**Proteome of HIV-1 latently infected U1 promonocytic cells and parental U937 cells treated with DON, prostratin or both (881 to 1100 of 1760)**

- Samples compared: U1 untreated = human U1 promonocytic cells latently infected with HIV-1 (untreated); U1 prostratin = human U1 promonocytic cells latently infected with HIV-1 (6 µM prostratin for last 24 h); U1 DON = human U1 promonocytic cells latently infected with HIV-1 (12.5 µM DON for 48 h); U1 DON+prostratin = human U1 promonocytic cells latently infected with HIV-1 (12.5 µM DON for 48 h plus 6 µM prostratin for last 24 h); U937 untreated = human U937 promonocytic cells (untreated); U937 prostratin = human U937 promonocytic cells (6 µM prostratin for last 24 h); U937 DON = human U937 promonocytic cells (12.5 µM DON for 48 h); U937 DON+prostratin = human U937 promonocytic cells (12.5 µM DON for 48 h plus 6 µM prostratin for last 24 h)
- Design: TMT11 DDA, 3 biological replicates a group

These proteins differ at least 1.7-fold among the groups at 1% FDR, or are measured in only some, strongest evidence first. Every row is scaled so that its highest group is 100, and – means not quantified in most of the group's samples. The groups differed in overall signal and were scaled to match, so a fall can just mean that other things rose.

Gene	Protein name	U1 untreated	U1 prostratin	U1 DON	U1 DON+prostratin	U937 untreated	U937 prostratin	U937 DON	U937 DON+prostratin
RPL13	Large ribosomal subunit protein eL13	100	92	67	64	85	74	55	50
SEC62	Translocation protein SEC62	81	100	92	95	57	57	52	44
ISOC1	Isochorismatase domain-containing protein 1	50	47	52	61	96	92	94	100
DPP7	Dipeptidyl peptidase 2	90	67	100	98	52	50	59	58
ARPC3	Actin-related protein 2/3 complex subunit 3	84	100	77	79	54	64	54	56
ZCCHC9	Zinc finger CCHC domain-containing protein 9	100	78	55	61	63	52	40	30
USP8	Ubiquitin carboxyl-terminal hydrolase 8	61	68	57	59	96	100	85	87
SMAD2	Mothers against decapentaplegic homolog 2	75	65	55	48	100	96	79	77
SERPINB6	Serpin B6	49	86	100	93	89	92	93	95
DBT	Lipoamide acyltransferase component of branched-chain alpha-keto acid dehydrogenase complex, mitochondrial	57	53	68	66	67	76	92	100
PCBP2	Poly(rC)-binding protein 2	66	64	62	55	100	98	98	98
SAP30	Histone deacetylase complex subunit SAP30	47	46	51	48	89	100	78	85
CRLF3	Cytokine receptor-like factor 3	51	65	56	62	86	100	87	95
TUBB3	Tubulin beta-3 chain	71	100	78	84	50	50	56	63
CHMP2B	Charged multivesicular body protein 2b	84	100	73	81	54	56	48	47
PPM1F	Protein phosphatase 1F	51	53	57	57	80	100	85	92
TRIM21	E3 ubiquitin-protein ligase TRIM21	61	100	80	84	54	75	62	67
WDR77	Methylosome protein WDR77	56	56	60	57	80	81	94	100
NOL6	Nucleolar protein 6	100	84	64	58	91	79	60	53
ROCK1	Rho-associated protein kinase 1	58	77	56	61	77	100	71	77
STAMBP	STAM-binding protein	53	52	66	64	86	96	92	100
PRKAR2B	cAMP-dependent protein kinase type II-beta regulatory subunit	49	48	56	55	100	84	91	80
UCHL3	Ubiquitin carboxyl-terminal hydrolase isozyme L3	64	55	63	59	89	100	93	98
RO60	RNA-binding protein RO60	97	100	65	67	82	84	55	58
ENDOD1	Endonuclease domain-containing 1 protein	91	77	100	96	35	35	30	40
EFL1	Elongation factor-like GTPase 1	56	61	62	64	90	89	98	100
RGS10	Regulator of G-protein signaling 10	57	65	57	54	91	100	86	92
CLYBL	Citramalyl-CoA lyase, mitochondrial	54	50	65	67	72	71	93	100
SEPTIN9	Septin-9	62	64	54	54	98	100	79	80
FUCA1	Tissue alpha-L-fucosidase	47	45	60	56	82	94	95	100
SYNGR2	Synaptogyrin-2	100	77	95	100	53	49	49	52
CCNB1	G2/mitotic-specific cyclin-B1	68	64	83	100	58	50	55	55
AHR	Aryl hydrocarbon receptor	33	43	32	34	64	100	40	40
CHMP2A	Charged multivesicular body protein 2a	47	55	65	64	88	85	100	92
BDH1	D-beta-hydroxybutyrate dehydrogenase, mitochondrial	61	47	55	56	93	92	100	98
FKBP5	Peptidyl-prolyl cis-trans isomerase FKBP5	67	57	77	77	96	78	100	95
CENPV	Centromere protein V	77	61	100	98	44	42	51	51
CEP250	Centrosome-associated protein CEP250	96	86	96	100	57	49	61	60
RUSF1	RUS family member 1	61	51	81	79	72	69	99	100
LGALS1	Galectin-1	72	100	80	77	51	67	64	66
CRAT	Carnitine O-acetyltransferase	93	85	100	96	46	49	48	48
MNDA	Myeloid cell nuclear differentiation antigen	72	51	100	95	39	32	54	44
SPR	Sepiapterin reductase	40	37	39	41	100	93	95	100
RANBP3	Ran-binding protein 3	63	56	59	63	100	85	83	84
STOM	Stomatin	100	94	65	66	64	74	53	54
FHL1	Four and a half LIM domains protein 1	94	88	82	100	35	47	42	42
HP1BP3	Heterochromatin protein 1-binding protein 3	38	36	54	52	51	47	100	84
EIF4B	Eukaryotic translation initiation factor 4B	79	69	57	58	100	88	65	61
AASDHPPT	L-aminoadipate-semialdehyde dehydrogenase-phosphopantetheinyl transferase	74	54	68	65	92	69	100	86
UBASH3B	Ubiquitin-associated and SH3 domain-containing protein B	49	49	49	49	100	100	98	100
COX15	Heme A synthase COX15	84	67	100	96	55	52	68	62
GHDC	GH3 domain-containing protein	45	55	54	61	64	75	97	100
RHOXF2B	Rhox homeobox family member 2B	100	71	78	70	36	44	38	35
VAV3	Guanine nucleotide exchange factor VAV3	57	59	54	53	91	100	85	89
CHD1L	Chromodomain-helicase-DNA-binding protein 1-like	91	76	100	96	57	55	68	67
NUFIP2	FMR1-interacting protein NUFIP2	100	98	74	73	82	63	54	52
CTDSPL2	CTD small phosphatase-like protein 2	54	64	55	56	87	100	95	95
RASA1	Ras GTPase-activating protein 1	51	100	51	57	56	92	57	65
CLPX	ATP-dependent clpX-like chaperone, mitochondrial	73	71	61	57	100	90	76	74
POLR1H	DNA-directed RNA polymerase I subunit RPA12	88	87	92	100	55	46	34	50
IFRD2	Interferon-related developmental regulator 2	100	52	71	56	60	37	52	49
PRDX1	Peroxiredoxin-1	64	65	60	57	91	100	92	93
GPX1	Glutathione peroxidase 1	50	52	67	56	53	64	94	100
LRRC58	Leucine-rich repeat-containing protein 58	52	60	100	97	42	74	69	74
LAMP2	Lysosome-associated membrane glycoprotein 2	52	55	56	54	71	81	93	100
NDE1	Nuclear distribution protein nudE homolog 1	73	100	65	76	63	74	47	50
UBE2L6	Ubiquitin/ISG15-conjugating enzyme E2 L6	62	49	77	62	79	84	96	100
CSTF2T	Cleavage stimulation factor subunit 2 tau variant	84	70	100	98	56	51	55	54
GOT2	Aspartate aminotransferase, mitochondrial	44	34	56	56	65	67	100	85
SSBP4	Single-stranded DNA-binding protein 4	100	91	83	90	64	48	53	40
NUDC	Nuclear migration protein nudC	72	57	63	65	100	93	79	78
STUB1	E3 ubiquitin-protein ligase CHIP	100	57	70	59	85	53	64	56
RBM38	RNA-binding protein 38	89	100	76	73	47	57	46	55
TYMS	Thymidylate synthase	73	61	50	49	100	67	78	77
AHNAK2	Protein AHNAK2	50	100	37	52	79	93	45	45
YOD1	Ubiquitin thioesterase OTU1	71	77	88	100	46	49	56	57
PEX6	Peroxisomal ATPase PEX6	52	51	66	100	37	26	36	34
TMX3	Protein disulfide-isomerase TMX3	50	65	58	63	62	67	94	100
RRAS	Ras-related protein R-Ras	70	96	100	97	42	42	47	57
FNTB	Protein farnesyltransferase subunit beta	82	100	72	77	54	65	48	48
ABCC4	ATP-binding cassette sub-family C member 4	94	82	99	100	66	50	74	62
GNG5	Guanine nucleotide-binding protein G(I)/G(S)/G(O) subunit gamma-5	100	100	87	93	55	57	67	75
GNPDA1	Glucosamine-6-phosphate deaminase 1	95	88	95	100	50	55	51	52
GTF2E1	General transcription factor IIE subunit 1	100	97	77	84	77	76	60	57
RPS27A	Ubiquitin-ribosomal protein eS31 fusion protein	94	91	62	62	89	100	52	56
HPCAL1	Hippocalcin-like protein 1	61	100	54	60	47	60	46	55
GBA1	Lysosomal acid glucosylceramidase	68	100	85	86	55	54	63	64
PEBP1	Phosphatidylethanolamine-binding protein 1	68	53	58	54	100	100	87	85
ATP2B1	Plasma membrane calcium-transporting ATPase 1	74	83	80	100	56	51	72	56
STOML2	Stomatin-like protein 2, mitochondrial	94	77	100	94	62	51	77	68
UHRF2	E3 ubiquitin-protein ligase UHRF2	53	50	65	66	72	73	99	100
RECK	Reversion-inducing cysteine-rich protein with Kazal motifs	44	51	41	41	53	100	49	59
LIMD2	LIM domain-containing protein 2	32	29	37	41	75	78	100	90
CANX	Calnexin	73	86	100	99	60	51	89	88
ACAT1	Acetyl-CoA acetyltransferase, mitochondrial	69	56	85	76	69	71	95	100
C17orf75	Protein Njmu-R1	57	55	53	54	98	100	88	88
ZMIZ1	Zinc finger MIZ domain-containing protein 1	70	100	68	69	60	64	50	50
PSEN1	Presenilin-1	68	100	41	41	48	46	31	26
PRNP	Major prion protein	63	100	55	68	53	75	45	58
WASHC3	WASH complex subunit 3	50	57	61	58	90	100	96	97
MRPL49	Large ribosomal subunit protein mL49	76	70	57	51	84	92	93	100
PRRC2C	Protein PRRC2C	97	100	79	84	78	67	58	56
SRSF1	Serine/arginine-rich splicing factor 1	63	60	65	52	82	95	89	100
NOP53	Ribosome biogenesis protein NOP53	97	100	66	68	78	99	48	51
PPFIBP2	Liprin-beta-2	93	82	90	100	46	50	49	45
SAMM50	Sorting and assembly machinery component 50 homolog	53	52	63	65	65	67	97	100
TRIAP1	TP53-regulated inhibitor of apoptosis 1	79	63	48	46	100	99	67	59
HMMR	Hyaluronan mediated motility receptor	100	98	91	91	98	98	61	57
HEXIM1	Protein HEXIM1	52	63	66	67	87	100	93	96
RPS27L	Ribosomal protein eS27-like	61	53	54	51	87	100	86	77
ATP5F1B	ATP synthase F(1) complex subunit beta, mitochondrial	57	56	68	59	72	79	92	100
RAB8B	Ras-related protein Rab-8B	49	67	64	70	72	95	100	95
ASF1A	Histone chaperone ASF1A	53	51	40	44	85	100	66	69
SHMT1	Serine hydroxymethyltransferase, cytosolic	66	57	86	84	83	88	100	98
CHEK1	Serine/threonine-protein kinase Chk1	79	64	53	50	100	78	68	61
ACOT11	Acyl-coenzyme A thioesterase 11	53	65	70	68	81	96	100	97
MAFF	Transcription factor MafF	44	100	59	93	38	59	38	62
TBC1D14	TBC1 domain family member 14	85	100	62	64	61	89	39	40
NOP14	Nucleolar protein 14	100	73	54	52	88	59	49	43
UBE2S	Ubiquitin-conjugating enzyme E2 S	68	81	77	100	63	52	58	60
FNDC3B	Fibronectin type III domain-containing protein 3B	77	100	68	70	50	55	54	43
ECM1	Extracellular matrix protein 1	60	100	76	99	49	48	74	78
BOP1	Ribosome biogenesis protein BOP1	80	65	57	55	100	87	70	67
DNTTIP2	Deoxynucleotidyltransferase terminal-interacting protein 2	100	86	60	65	93	91	54	53
JAK3	Tyrosine-protein kinase JAK3	46	59	55	48	82	74	100	87
AMD1	S-adenosylmethionine decarboxylase proenzyme	55	55	57	60	60	100	40	47
NME1	Nucleoside diphosphate kinase A	74	60	62	52	100	94	92	93
MARS2	Methionine--tRNA ligase, mitochondrial	91	74	100	98	56	54	66	66
IL1RAP	Interleukin-1 receptor accessory protein	55	57	63	65	83	99	97	100
HLA-C	HLA class I histocompatibility antigen, C alpha chain	58	56	54	54	62	100	71	93
ZFAND3	AN1-type zinc finger protein 3	87	100	78	68	82	78	46	45
VTI1B	Vesicle transport through interaction with t-SNAREs homolog 1B	97	100	83	82	62	60	56	50
ATP1A3	Sodium/potassium-transporting ATPase subunit alpha-3	32	39	34	34	78	72	90	100
KDSR	3-ketodihydrosphingosine reductase	71	63	96	100	51	58	68	73
NIPSNAP1	Protein NipSnap homolog 1	58	48	78	75	71	66	98	100
PRPS1	Ribose-phosphate pyrophosphokinase 1	54	50	60	57	88	94	92	100
HEBP1	Heme-binding protein 1	83	100	87	84	54	56	60	59
PLCB1	1-phosphatidylinositol 4,5-bisphosphate phosphodiesterase beta-1	43	41	46	45	66	100	68	81
MRPL15	Large ribosomal subunit protein uL15m	71	65	54	51	91	100	95	100
ANP32E	Acidic leucine-rich nuclear phosphoprotein 32 family member E	67	56	72	61	80	84	98	100
CDYL2	Chromodomain Y-like protein 2	46	64	59	58	61	72	92	100
TFB2M	Dimethyladenosine transferase 2, mitochondrial	98	100	83	76	48	51	50	54
KIF18B	Kinesin-like protein KIF18B	60	59	100	89	47	53	98	81
NDUFAF3	NADH dehydrogenase [ubiquinone] 1 alpha subcomplex assembly factor 3	51	46	52	53	67	72	89	100
RAD23A	UV excision repair protein RAD23 homolog A	100	82	81	85	67	62	52	51
ARHGAP25	Rho GTPase-activating protein 25	57	100	86	85	67	97	84	94
CHMP5	Charged multivesicular body protein 5	62	90	55	61	86	100	65	65
PAFAH1B3	Platelet-activating factor acetylhydrolase IB subunit alpha1	63	54	76	76	77	75	100	99
ANP32B	Acidic leucine-rich nuclear phosphoprotein 32 family member B	71	52	53	41	84	100	78	76
GATD1	Glutamine amidotransferase-like class 1 domain-containing protein 1	61	50	67	62	76	82	100	97
WDR43	WD repeat-containing protein 43	100	82	70	71	88	71	59	57
CEPT1	Choline/ethanolaminephosphotransferase 1	54	49	62	69	67	69	97	100
DCTD	Deoxycytidylate deaminase	92	94	100	94	57	59	65	68
RPN1	Dolichyl-diphosphooligosaccharide--protein glycosyltransferase subunit 1	78	92	98	100	59	54	87	82
STT3A	Dolichyl-diphosphooligosaccharide--protein glycosyltransferase subunit STT3A	84	94	99	100	57	54	80	82
OPLAH	5-oxoprolinase	63	67	74	100	34	33	34	41
IFI35	Interferon-induced 35 kDa protein	36	40	50	50	50	67	83	100
MED19	Mediator of RNA polymerase II transcription subunit 19	55	48	50	41	67	79	94	100
ZNF512	Zinc finger protein 512	43	39	77	64	46	40	100	86
SNAP23	Synaptosomal-associated protein 23	71	82	57	57	93	100	67	71
MCM10	Protein MCM10 homolog	68	80	86	100	26	34	37	33
DNAJB6	DnaJ homolog subfamily B member 6	67	60	50	51	100	79	56	54
SLC5A6	Sodium-dependent multivitamin transporter	100	80	72	66	59	49	51	45
ATP5MF	ATP synthase F(0) complex subunit f, mitochondrial	58	60	68	53	85	91	96	100
SLC30A9	Proton-coupled zinc antiporter SLC30A9, mitochondrial	55	49	59	56	73	72	100	84
GTPBP6	Putative GTP-binding protein 6	98	86	95	100	52	54	55	61
EIF1	Eukaryotic translation initiation factor 1	63	91	47	42	75	100	81	82
SNRPB	Small nuclear ribonucleoprotein-associated proteins B and B'	66	66	57	54	99	100	90	94
VKORC1L1	Vitamin K epoxide reductase complex subunit 1-like protein 1	75	72	100	96	48	47	72	74
COA6	Cytochrome c oxidase assembly factor 6 homolog	100	85	68	57	73	82	59	55
EXOSC5	Exosome complex component RRP46	55	54	66	64	88	87	100	98
AARS1	Alanine--tRNA ligase, cytoplasmic	73	58	81	78	78	72	100	94
MRS2	Magnesium transporter MRS2 homolog, mitochondrial	52	51	61	61	77	84	100	98
GGA2	ADP-ribosylation factor-binding protein GGA2	100	75	80	84	66	55	46	47
WDR44	WD repeat-containing protein 44	54	65	51	51	88	100	77	73
DPM1	Dolichol-phosphate mannosyltransferase subunit 1	57	53	77	73	65	65	94	100
TRIM22	E3 ubiquitin-protein ligase TRIM22	36	35	57	56	78	100	84	87
TIMM13	Mitochondrial import inner membrane translocase subunit Tim13	82	57	61	52	100	80	75	77
NAXE	NAD(P)H-hydrate epimerase	93	78	100	98	54	55	68	67
LYPLA1	Acyl-protein thioesterase 1	63	57	69	68	89	86	100	100
RTF2	Replication termination factor 2	89	100	83	76	77	73	62	52
SECISBP2L	Selenocysteine insertion sequence-binding protein 2-like	68	61	98	100	47	47	64	58
RPL13A	Large ribosomal subunit protein uL13	78	79	55	55	100	94	66	63
ATG5	Autophagy protein 5	53	69	60	66	86	88	97	100
MRM3	rRNA methyltransferase 3, mitochondrial	100	88	80	80	60	56	61	60
NUDCD2	NudC domain-containing protein 2	73	56	75	66	92	93	95	100
MTERF3	Transcription termination factor 3, mitochondrial	100	68	47	47	75	61	53	49
EMB	Embigin	100	79	95	97	58	59	66	54
ARL3	ADP-ribosylation factor-like protein 3	66	56	66	64	83	85	100	100
MYBL2	Myb-related protein B	64	46	90	100	47	43	66	73
RPL19	Large ribosomal subunit protein eL19	85	86	54	54	100	100	60	52
SCAF8	SR-related and CTD-associated factor 8	100	89	73	75	80	69	59	53
GLUD1	Glutamate dehydrogenase 1, mitochondrial	63	55	73	67	65	73	93	100
NOB1	RNA-binding protein NOB1	76	68	56	54	100	94	67	70
PURB	Transcriptional regulator protein Pur-beta	74	91	92	100	56	69	71	77
CAST	Calpastatin	95	100	85	92	67	75	55	51
RPS29	Small ribosomal subunit protein uS14	100	58	38	38	85	81	54	58
CD2AP	CD2-associated protein	94	100	81	81	60	62	50	53
ALCAM	CD166 antigen	100	91	57	58	38	40	38	39
RRP36	Ribosomal RNA processing protein 36 homolog	100	75	62	67	77	72	51	41
LAPTM5	Lysosomal-associated transmembrane protein 5	40	100	58	62	54	74	66	60
SH3GLB2	Endophilin-B2	55	56	56	59	79	100	68	72
APOBEC3C	DNA dC->dU-editing enzyme APOBEC-3C	52	39	55	50	82	100	94	89
CASP4	Caspase-4	46	67	53	64	78	82	89	100
BUB1	Mitotic checkpoint serine/threonine-protein kinase BUB1	91	100	72	72	54	54	47	42
DNAH9	Dynein axonemal heavy chain 9	56	51	78	73	59	66	97	100
CCNA2	Cyclin-A2	89	61	100	91	67	61	65	57
SHKBP1	SH3KBP1-binding protein 1	100	99	73	73	96	79	55	53
CD38	ADP-ribosyl cyclase/cyclic ADP-ribose hydrolase 1	50	45	70	62	62	62	100	89
PNO1	RNA-binding protein PNO1	86	86	58	60	100	84	47	47
CYB5R3	NADH-cytochrome b5 reductase 3	57	61	65	66	72	77	100	100
POLR1G	DNA-directed RNA polymerase I subunit RPA34	77	62	100	99	57	53	75	68
CALCOCO1	Calcium-binding and coiled-coil domain-containing protein 1	55	100	73	91	43	62	66	74
BACC1	BPTF-associated chromatin complex component 1	49	55	63	63	88	91	100	98
MYOF	Myoferlin	47	100	67	69	54	79	57	60
RNGTT	mRNA-capping enzyme	54	59	59	61	81	83	94	100
ECH1	Delta(3,5)-Delta(2,4)-dienoyl-CoA isomerase, mitochondrial	72	57	100	95	73	71	98	98
TSFM	Elongation factor Ts, mitochondrial	61	55	66	64	75	78	98	100
ZC3H15	Zinc finger CCCH domain-containing protein 15	100	84	84	82	64	53	55	49
PPIA	Peptidyl-prolyl cis-trans isomerase A	67	63	55	54	83	100	83	92